Title: Aspergillus fumigatus mycelium proteome after exposure to amphotericin B or liposomal amphotericin B

Aspergillus fumigatus strain Af293 was grown as mycelium in minimal medium for 20 hours and then exposed for 4 hours to amphotericin B, its liposomal formulation AmBisome, or a DMSO solvent control. Amphotericin B is a polyene antifungal that binds ergosterol in the fungal plasma membrane, damaging membrane integrity. The liposomal form packages the drug in lipid vesicles to reduce toxicity to the patient and was used here at a much higher nominal concentration than the free drug.

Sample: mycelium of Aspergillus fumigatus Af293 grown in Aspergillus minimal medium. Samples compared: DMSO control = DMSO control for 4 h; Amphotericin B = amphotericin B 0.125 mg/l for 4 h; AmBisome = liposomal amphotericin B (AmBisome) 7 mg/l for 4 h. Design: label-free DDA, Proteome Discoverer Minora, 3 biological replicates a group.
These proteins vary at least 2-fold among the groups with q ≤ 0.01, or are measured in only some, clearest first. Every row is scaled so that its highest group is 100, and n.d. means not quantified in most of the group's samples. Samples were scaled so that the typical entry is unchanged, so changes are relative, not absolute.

  Afu6g13980, Polyprenyl transferase pyr6	DMSO control = 100, Amphotericin B = 3, AmBisome = <1
  Afu1g12620, Putative toxin efflux pump	DMSO control = 3, Amphotericin B = 94, AmBisome = 100
  Afu6g11790	DMSO control = 2, Amphotericin B = 64, AmBisome = 100
  Afu6g03690, Putative P-type ATPase sodium pump	DMSO control = 4, Amphotericin B = 100, AmBisome = 51
  Afu3g12900, Putative transporter	DMSO control = 6, Amphotericin B = 62, AmBisome = 100
  Afu5g02640, Has domain(s) with predicted O-methyltransferase activity	DMSO control = 3, Amphotericin B = 100, AmBisome = 39
  Afu5g02660, Has domain(s) with predicted oxidoreductase activity and role in oxidation-reduction process	DMSO control = 3, Amphotericin B = 100, AmBisome = 29
  Afu2g04200, 4-hydroxyphenylpyruvate dioxygenase involved in the L-tyrosine degradation pathway	DMSO control = 3, Amphotericin B = 100, AmBisome = 20
  Afu4g09230	DMSO control = 4, Amphotericin B = 100, AmBisome = 73
  Afu5g10220, Alcohol dehydrogenase, zinc-containing, putative	DMSO control = 2, Amphotericin B = 100, AmBisome = 30
  Afu1g17180, Putative pyridine nucleotide-disulphide oxidoreductase	DMSO control = 5, Amphotericin B = 46, AmBisome = 100
  Afu5g00800, Ortholog of Neosartorya fischeri NRRL 181 : NFIA_041390 and Aspergillus fumigatus A1163 : AFUB_049260	DMSO control = 2, Amphotericin B = 71, AmBisome = 100
  Afu7g00170, Prenyltransferase nscD	DMSO control = 5, Amphotericin B = 73, AmBisome = 100
  Afu1g15920, Ortholog(s) have ubiquitin-specific protease activity, role in cellular response to drug, protein deubiquitination and nuclear periphery localization	DMSO control = 6, Amphotericin B = 100, AmBisome = 82
  Afu6g13740, Ortholog of A. nidulans FGSC A4 : AN0723, A. fumigatus Af293 : Afu1g13990, A. niger CBS 513.88 : An08g07150, An05g01960 and A. oryzae RIB40 : AO090103000371	DMSO control = 5, Amphotericin B = 100, AmBisome = 75
  Afu2g01240, Predicted invertase, involved in sugar metabolism	DMSO control = 9, Amphotericin B = 7, AmBisome = 100
  Afu5g02620, Ortholog(s) have oxidoreductase activity, oxygen binding activity and role in ascospore wall assembly, chlamydospore formation	DMSO control = 8, Amphotericin B = 100, AmBisome = 44
  Afu4g00430	DMSO control = 12, Amphotericin B = 76, AmBisome = 100
  Afu1g04150	DMSO control = 13, Amphotericin B = 96, AmBisome = 100
  Afu4g03130, Has domain(s) with predicted hydrolase activity	DMSO control = 2, Amphotericin B = 35, AmBisome = 100
  Afu5g00790	DMSO control = 36, Amphotericin B = 100, AmBisome = 2
  Afu2g17300, Predicted glutathione S transferase	DMSO control = 4, Amphotericin B = 74, AmBisome = 100
  Afu8g00710, Has domain(s) with predicted role in defense response, negative regulation of growth	DMSO control = 3, Amphotericin B = 100, AmBisome = 75
  Afu3g14260	DMSO control = 3, Amphotericin B = 100, AmBisome = 19
  Afu2g14250	DMSO control = 100, Amphotericin B = 8, AmBisome = 11
  Afu4g04110, Ortholog(s) have cytosol, nucleus localization	DMSO control = 6, Amphotericin B = 68, AmBisome = 100
  Afu6g03870, protein of unknown function	DMSO control = 100, Amphotericin B = 67, AmBisome = 3
  Afu1g14500	DMSO control = 11, Amphotericin B = 9, AmBisome = 100
  Afu8g00100, Has domain(s) with predicted ATP binding, aminoacyl-tRNA ligase activity, role in tRNA aminoacylation for protein translation and cytoplasm localization	DMSO control = 100, Amphotericin B = 37, AmBisome = 4
  Afu7g06680, AAA-family ATPase	DMSO control = 5, Amphotericin B = 93, AmBisome = 100
  Afu2g07710	DMSO control = 100, Amphotericin B = 7, AmBisome = 11
  Afu1g05010, Putative MFS transporter	DMSO control = 3, Amphotericin B = 70, AmBisome = 100
  Afu5g15060	DMSO control = 100, Amphotericin B = 26, AmBisome = 4
  Afu7g00120, Beta-lactamase-like thioesterase nscB	DMSO control = 8, Amphotericin B = 89, AmBisome = 100
  Afu1g16564	DMSO control = 5, Amphotericin B = 100, AmBisome = 37
  Afu3g14030, Putative alkaline phosphatase, phoB-regulated	DMSO control = 12, Amphotericin B = 40, AmBisome = 100
  Afu5g12370, Ortholog(s) have histone methyltransferase activity (H3-K4 specific) activity	DMSO control = 100, Amphotericin B = 6, AmBisome = 42
  Afu3g00730, Protein with Yap1-dependent induction in response to hydrogen peroxide	DMSO control = 13, Amphotericin B = 100, AmBisome = 62
  Afu5g10240	DMSO control = 7, Amphotericin B = 100, AmBisome = 70
  Afu5g02630	DMSO control = 9, Amphotericin B = 100, AmBisome = 46
  Afu6g07970, Putative calpain-like protein	DMSO control = 8, Amphotericin B = 47, AmBisome = 100
  Afu4g09580, Allergen Asp f 2	DMSO control = 10, Amphotericin B = 18, AmBisome = 100
  Afu5g03520, Immunoreactive secreted protein	DMSO control = 19, Amphotericin B = 97, AmBisome = 100
  Afu7g08590, Ortholog of Aspergillus fumigatus A1163 : AFUB_097740	DMSO control = 100, Amphotericin B = 10, AmBisome = 13
  Afu6g13920, Nicotinic acid-CoA ligase pyr1	DMSO control = 100, Amphotericin B = 17, AmBisome = 13
  Afu2g16580	DMSO control = 23, Amphotericin B = 100, AmBisome = 7
  Afu4g04120	DMSO control = 13, Amphotericin B = 100, AmBisome = 23
  Afu7g02010, Has domain(s) with predicted heme binding activity	DMSO control = 10, Amphotericin B = 100, AmBisome = 25
  Afu5g08810, Has domain(s) with predicted catalytic activity	DMSO control = 16, Amphotericin B = 100, AmBisome = 73
  Afu1g00500, FMN dependent dehydrogenase	DMSO control = 13, Amphotericin B = 100, AmBisome = 25
  Afu4g03440	DMSO control = 10, Amphotericin B = 100, AmBisome = 89
  Afu7g06350, Putative phosphate transporter, phoB-regulated	DMSO control = 10, Amphotericin B = 41, AmBisome = 100
  Afu2g13940	DMSO control = 19, Amphotericin B = 100, AmBisome = 37
  Afu5g03680, Ortholog(s) have SAGA complex, cytosol, transcription factor TFIID complex localization	DMSO control = 100, Amphotericin B = 9, AmBisome = 38
  Afu5g01030, Putative glyceraldehyde 3-phosphate dehydrogenase	DMSO control = 16, Amphotericin B = 100, AmBisome = 41
  Afu5g01242, Ortholog of Aspergillus fumigatus A1163 : AFUB_049720	DMSO control = 100, Amphotericin B = 20, AmBisome = 9
  Afu8g01850, Has domain(s) with predicted inorganic phosphate transmembrane transporter activity, role in phosphate ion transport and membrane localization	DMSO control = 12, Amphotericin B = 67, AmBisome = 100
  Afu1g02780, Ortholog(s) have asparaginase activity, role in asparagine catabolic process, cellular response to nitrogen starvation and Golgi apparatus, cell wall	DMSO control = 12, Amphotericin B = 12, AmBisome = 100
  Afu3g03670, ABC multidrug transporter with a predicted role in iron metabolism	DMSO control = 21, Amphotericin B = 10, AmBisome = 100
  Afu5g12510, Putative adenylate-forming enzyme	DMSO control = 100, Amphotericin B = 11, AmBisome = 11
  Afu7g00150, FAD-dependent monooxygenase nscC	DMSO control = 15, Amphotericin B = 59, AmBisome = 100
  Afu4g07100, Ortholog(s) have protein anchor activity and role in establishment of spindle pole body localization to nuclear envelope, mitotic spindle assembly	DMSO control = 25, Amphotericin B = 100, AmBisome = 22
  Afu4g00770	DMSO control = 14, Amphotericin B = 100, AmBisome = 51
  Afu1g12830, Nitrate reductase	DMSO control = 100, Amphotericin B = 23, AmBisome = 68
  Afu4g13030, Ortholog(s) have mitochondrion localization	DMSO control = 13, Amphotericin B = 100, AmBisome = 10
  Afu3g10180, Ortholog(s) have structural constituent of cytoskeleton activity	DMSO control = 31, Amphotericin B = 14, AmBisome = 100
  Afu5g14860, Has domain(s) with predicted electron carrier activity, heme binding, iron ion binding, oxidoreductase activity, acting on paired donors, wi	DMSO control = 100, Amphotericin B = 18, AmBisome = 14
  Afu6g13940, Cytochrome P450 monooxygenase pyr3	DMSO control = 100, Amphotericin B = 36, AmBisome = 13
  Afu4g09440, Putative P-type ATPase sodium transporter	DMSO control = 25, Amphotericin B = 100, AmBisome = 91
  Afu1g04590, Ortholog(s) have histone acetyltransferase activity and role in histone acetylation, regulation of transcription from RNA polymerase II promoter	DMSO control = 100, Amphotericin B = 13, AmBisome = 13
  Afu5g15050, Has domain(s) with predicted electron carrier activity, heme binding, iron ion binding, oxidoreductase activity, acting on paired donors, wi	DMSO control = 100, Amphotericin B = 37, AmBisome = 17
  Afu2g02070, Ortholog(s) have cytosol localization	DMSO control = 100, Amphotericin B = 22, AmBisome = 18
  Afu6g13930, Non-reducing polyketide synthase pyr2	DMSO control = 100, Amphotericin B = 58, AmBisome = 13
  Afu2g04440, Ortholog(s) have cytosol localization	DMSO control = 16, Amphotericin B = 100, AmBisome = 91
  Afu8g02760, Putative mitochondrial ornithine carrier protein	DMSO control = 100, Amphotericin B = 19, AmBisome = 30
  Afu5g00920, Ortholog(s) have intracellular localization	DMSO control = 14, Amphotericin B = 44, AmBisome = 100
  Afu3g03930, Putative cytochrome P450 monooxygenase	DMSO control = 100, Amphotericin B = 34, AmBisome = 15
  Afu7g04130, Ortholog(s) have polynucleotide adenylyltransferase activity, ribosomal large subunit binding activity	DMSO control = 14, Amphotericin B = 84, AmBisome = 100
  Afu1g17630	DMSO control = 21, Amphotericin B = 100, AmBisome = 88
  Afu3g09960, Putative aureobasidin resistance protein	DMSO control = 16, Amphotericin B = 70, AmBisome = 100
  Afu1g13550, Protein of unknown function identified by mass spectrometry	DMSO control = 14, Amphotericin B = 100, AmBisome = 44
  Afu1g13370, Putative aldo-keto reductase	DMSO control = 24, Amphotericin B = 100, AmBisome = 60
  Afu5g01920	DMSO control = 100, Amphotericin B = 54, AmBisome = 24
  Afu6g05150, Transcriptional corepressor	DMSO control = 100, Amphotericin B = 20, AmBisome = 16
  Afu2g11475	DMSO control = 100, Amphotericin B = 30, AmBisome = 23
  Afu7g03640, Ortholog(s) have nucleus localization	DMSO control = 100, Amphotericin B = 55, AmBisome = 22
  Afu1g14300, Putative fasciclin domain family protein with a predicted role in cell adhesion	DMSO control = 17, Amphotericin B = 100, AmBisome = 80
  Afu5g00870, Ortholog of Aspergillus fumigatus A1163 : AFUB_049320	DMSO control = 19, Amphotericin B = 100, AmBisome = 28
  Afu8g06030, Alpha-1,3-gluconase	DMSO control = 100, Amphotericin B = 81, AmBisome = 18
  Afu6g00290, Has domain(s) with predicted catalytic activity, pyridoxal phosphate binding activity and role in biosynthetic process	DMSO control = 24, Amphotericin B = 81, AmBisome = 100
  Afu6g13970, FAD-dependent monooxygenase pyr5	DMSO control = 100, Amphotericin B = 52, AmBisome = 19
  Afu7g00990, Ortholog(s) have plasma membrane localization	DMSO control = 100, Amphotericin B = 21, AmBisome = 25
  Afu8g00130	DMSO control = 100, Amphotericin B = 80, AmBisome = 19
  Afu2g09820, Ortholog(s) have role in protein import into mitochondrial matrix and mitochondrial inner membrane presequence translocase complex, plasma membrane localization	DMSO control = 100, Amphotericin B = 78, AmBisome = 26
  Afu2g02490	DMSO control = 22, Amphotericin B = 100, AmBisome = 96
  Afu1g13660, Has domain(s) with predicted FAD binding, oxidoreductase activity and role in metabolic process	DMSO control = 22, Amphotericin B = 100, AmBisome = 58
  Afu8g01160	DMSO control = 23, Amphotericin B = 100, AmBisome = 72
  Afu2g07900, Putative APSES domain transcription factor	DMSO control = 100, Amphotericin B = 24, AmBisome = 46
  sidA, L-ornithine N(5)-monooxygenase	DMSO control = 32, Amphotericin B = 33, AmBisome = 100
  Afu1g17190, Triacetylfusarinine C (TAFC) biosynthetic enoyl-CoA hydratase, putative	DMSO control = 26, Amphotericin B = 21, AmBisome = 100
  Afu4g01560, Putative major facilitator superfamily (MFS) myo-inositol transporter	DMSO control = 21, Amphotericin B = 100, AmBisome = 31
  Afu3g01850, Has domain(s) with predicted protein-arginine deiminase activity and role in putrescine biosynthetic process	DMSO control = 27, Amphotericin B = 100, AmBisome = 74
  Afu5g02870, Has domain(s) with predicted oxidoreductase activity and role in metabolic process	DMSO control = 29, Amphotericin B = 100, AmBisome = 62
  Afu4g05900, Transcript up-regulated in conidia exposed to neutrophils	DMSO control = 40, Amphotericin B = 100, AmBisome = 32
  Afu1g01530	DMSO control = 24, Amphotericin B = 51, AmBisome = 100
  Afu3g05480, Ortholog(s) have cystathionine gamma-synthase activity and cytosol, nucleus localization	DMSO control = 25, Amphotericin B = 100, AmBisome = 93
  Afu6g03460, Fumipyrrole biosynthesis protein C	DMSO control = 29, Amphotericin B = 41, AmBisome = 100
  Afu7g05430, Ortholog(s) have role in mRNA stabilization, nuclear-transcribed mRNA catabolic process, nonsense-mediated decay and cytosol localization	DMSO control = 100, Amphotericin B = 27, AmBisome = 93
  Afu3g11700, Ortholog(s) have ubiquitin-specific protease activity, role in protein deubiquitination and mitochondrial outer membrane localization	DMSO control = 91, Amphotericin B = 100, AmBisome = 26
  Afu8g04190	DMSO control = 26, Amphotericin B = 96, AmBisome = 100
  Afu3g11320	DMSO control = 27, Amphotericin B = 100, AmBisome = 26
  Afu4g13080, MFS monosaccharide transporter	DMSO control = 100, Amphotericin B = 75, AmBisome = 28
  Afu4g10770, Psi-producing oxygenase A	DMSO control = 29, Amphotericin B = 74, AmBisome = 100
  Afu1g12530	DMSO control = 100, Amphotericin B = 38, AmBisome = 95
  Afu3g08310, Has domain(s) with predicted hydrolase activity and role in metabolic process	DMSO control = 36, Amphotericin B = 100, AmBisome = 77
  Afu1g16760, Has domain(s) with predicted N-acetyltransferase activity	DMSO control = 30, Amphotericin B = 53, AmBisome = 100
  Afu3g00640, Protein of unknown function identified by mass spectrometry	DMSO control = 26, Amphotericin B = 100, AmBisome = 47
  Afu2g08300, Ortholog(s) have chaperone binding activity, role in ER-associated ubiquitin-dependent protein catabolic process, protein folding in endoplasmic reti	DMSO control = 100, Amphotericin B = 37, AmBisome = 34
  Afu7g06770, Conserved protein of unknown function	DMSO control = 26, Amphotericin B = 100, AmBisome = 41
  Afu6g04000	DMSO control = 93, Amphotericin B = 100, AmBisome = 27
  Afu2g13295, Ortholog(s) have hercynylcysteine sulfoxide lyase activity (ergothioneine-forming), hercynylselenocysteine lyase activity (selenoneine-forming) a	DMSO control = 35, Amphotericin B = 72, AmBisome = 100
  Afu5g11660, Ortholog(s) have phosphatidylinositol-3,5-bisphosphate binding, ubiquitin binding activity	DMSO control = 64, Amphotericin B = 100, AmBisome = 30
  Afu4g14800, Putative short chain dehydrogenase	DMSO control = 28, Amphotericin B = 100, AmBisome = 90
  Afu5g00590	DMSO control = 28, Amphotericin B = 62, AmBisome = 100
  Afu6g04220, Ortholog(s) have role in retrograde transport, endosome to Golgi and cytosol, late endosome, nucleus localization	DMSO control = 31, Amphotericin B = 73, AmBisome = 100
  Afu2g13580, Transcript up-regulated in conidia exposed to neutrophils	DMSO control = 100, Amphotericin B = 37, AmBisome = 45
  Afu1g15260	DMSO control = 33, Amphotericin B = 100, AmBisome = 40
  Afu8g07100	DMSO control = 30, Amphotericin B = 100, AmBisome = 96
  Afu2g12610	DMSO control = 33, Amphotericin B = 63, AmBisome = 100
  Afu1g12850, Putative nitrate transporter	DMSO control = 100, Amphotericin B = 34, AmBisome = 45
  Afu4g09170, Has domain(s) with predicted role in anion transport and integral component of membrane localization	DMSO control = 31, Amphotericin B = 90, AmBisome = 100
  Afu6g14470	DMSO control = 100, Amphotericin B = 33, AmBisome = 81
  Afu4g14380, protein of unknown function	DMSO control = 40, Amphotericin B = 82, AmBisome = 100
  Afu7g00480, Putative ABC transporter	DMSO control = 35, Amphotericin B = 65, AmBisome = 100
  Afu2g02250, Ortholog(s) have allantoinase activity and role in allantoin assimilation pathway, purine nucleobase catabolic process	DMSO control = 100, Amphotericin B = 40, AmBisome = 100
  Afu2g13030, Ortholog(s) have phenylalanine-tRNA ligase activity, role in mitochondrial phenylalanyl-tRNA aminoacylation and mitochondrion localization	DMSO control = 35, Amphotericin B = 59, AmBisome = 100
  Afu6g09317, Has domain(s) with predicted role in cell wall macromolecule catabolic process	DMSO control = 35, Amphotericin B = 69, AmBisome = 100
  Afu2g15900, Ortholog(s) have role in regulation of cell size and cytoplasm, nucleus localization	DMSO control = 33, Amphotericin B = 79, AmBisome = 100
  Afu5g14770	DMSO control = 40, Amphotericin B = 100, AmBisome = 39
  Afu8g05580, Putative coenzyme A transferase	DMSO control = 34, Amphotericin B = 100, AmBisome = 83
  Afu7g05670	DMSO control = 37, Amphotericin B = 74, AmBisome = 100
  Afu6g04150	DMSO control = 100, Amphotericin B = 34, AmBisome = 57
  Afu2g10890, Ortholog(s) have cytosol localization	DMSO control = 54, Amphotericin B = 36, AmBisome = 100
  Afu5g01780	DMSO control = 51, Amphotericin B = 100, AmBisome = 39
  Afu5g12360	DMSO control = 100, Amphotericin B = 36, AmBisome = 70
  Afu1g17470, Putative high-affinity nitrate transporter	DMSO control = 100, Amphotericin B = 41, AmBisome = 41
  Afu7g04290, Putative amino acid permease	DMSO control = 100, Amphotericin B = 43, AmBisome = 84
  Afu4g12590, Conidia-enriched protein of unknown function	DMSO control = 40, Amphotericin B = 100, AmBisome = 45
  Afu4g01580, Putative ankyrin repeat protein	DMSO control = 39, Amphotericin B = 100, AmBisome = 39
  Afu5g08040	DMSO control = 44, Amphotericin B = 87, AmBisome = 100
  Afu2g05670, Ortholog(s) have poly(U) RNA binding activity, role in negative regulation of induction of conjugation with cellular fusion by negative regulation of transcri	DMSO control = 100, Amphotericin B = 47, AmBisome = 88
  Afu3g05740, Aldose 1-epimerase	DMSO control = 46, Amphotericin B = 100, AmBisome = 100
  Afu4g04380, Has domain(s) with predicted catalytic activity and role in biosynthetic process	DMSO control = 45, Amphotericin B = 76, AmBisome = 100
  Afu3g02270, Mycelial catalase	DMSO control = 100, Amphotericin B = 61, AmBisome = 46
  Afu8g07210, hydroxymethylglutaryl-CoA synthase	DMSO control = 96, Amphotericin B = 46, AmBisome = 100
  Afu4g03120, Ortholog(s) have L-lactate dehydrogenase (cytochrome) activity, role in lactate metabolic process and glyoxysome, mitochondrial intermembrane space localization	DMSO control = 46, Amphotericin B = 100, AmBisome = 97
  Afu2g03700, Hydroxymethylglutaryl-CoA (HMG-CoA) reductase	DMSO control = 83, Amphotericin B = 47, AmBisome = 100
  Afu2g08550, Parvulin-like peptidyl-prolyl cis-trans isomerase	DMSO control = 47, Amphotericin B = 100, AmBisome = 70
  Afu5g01860	DMSO control = 49, Amphotericin B = 64, AmBisome = 100
  Afu1g12180, Ortholog(s) have GTPase activity, role in cellular response to drug, endoplasmic reticulum inheritance, endoplasmic reticulum membrane fusion, hexos	DMSO control = 100, Amphotericin B = 49, AmBisome = 73

Among the proteins highest under both drug treatments are membrane transporters, including a putative toxin efflux pump (Afu1g12620) and a putative P-type sodium ATPase, along with secondary-metabolism enzymes such as the prenyltransferase NscD. 4-hydroxyphenylpyruvate dioxygenase of the tyrosine degradation pathway and the neighbouring genes Afu5g02620, Afu5g02640 and Afu5g02660 rise most with free amphotericin B and less with the liposomal drug. Because the two formulations were applied at very different concentrations, differences in response size between them need not reflect the formulation alone.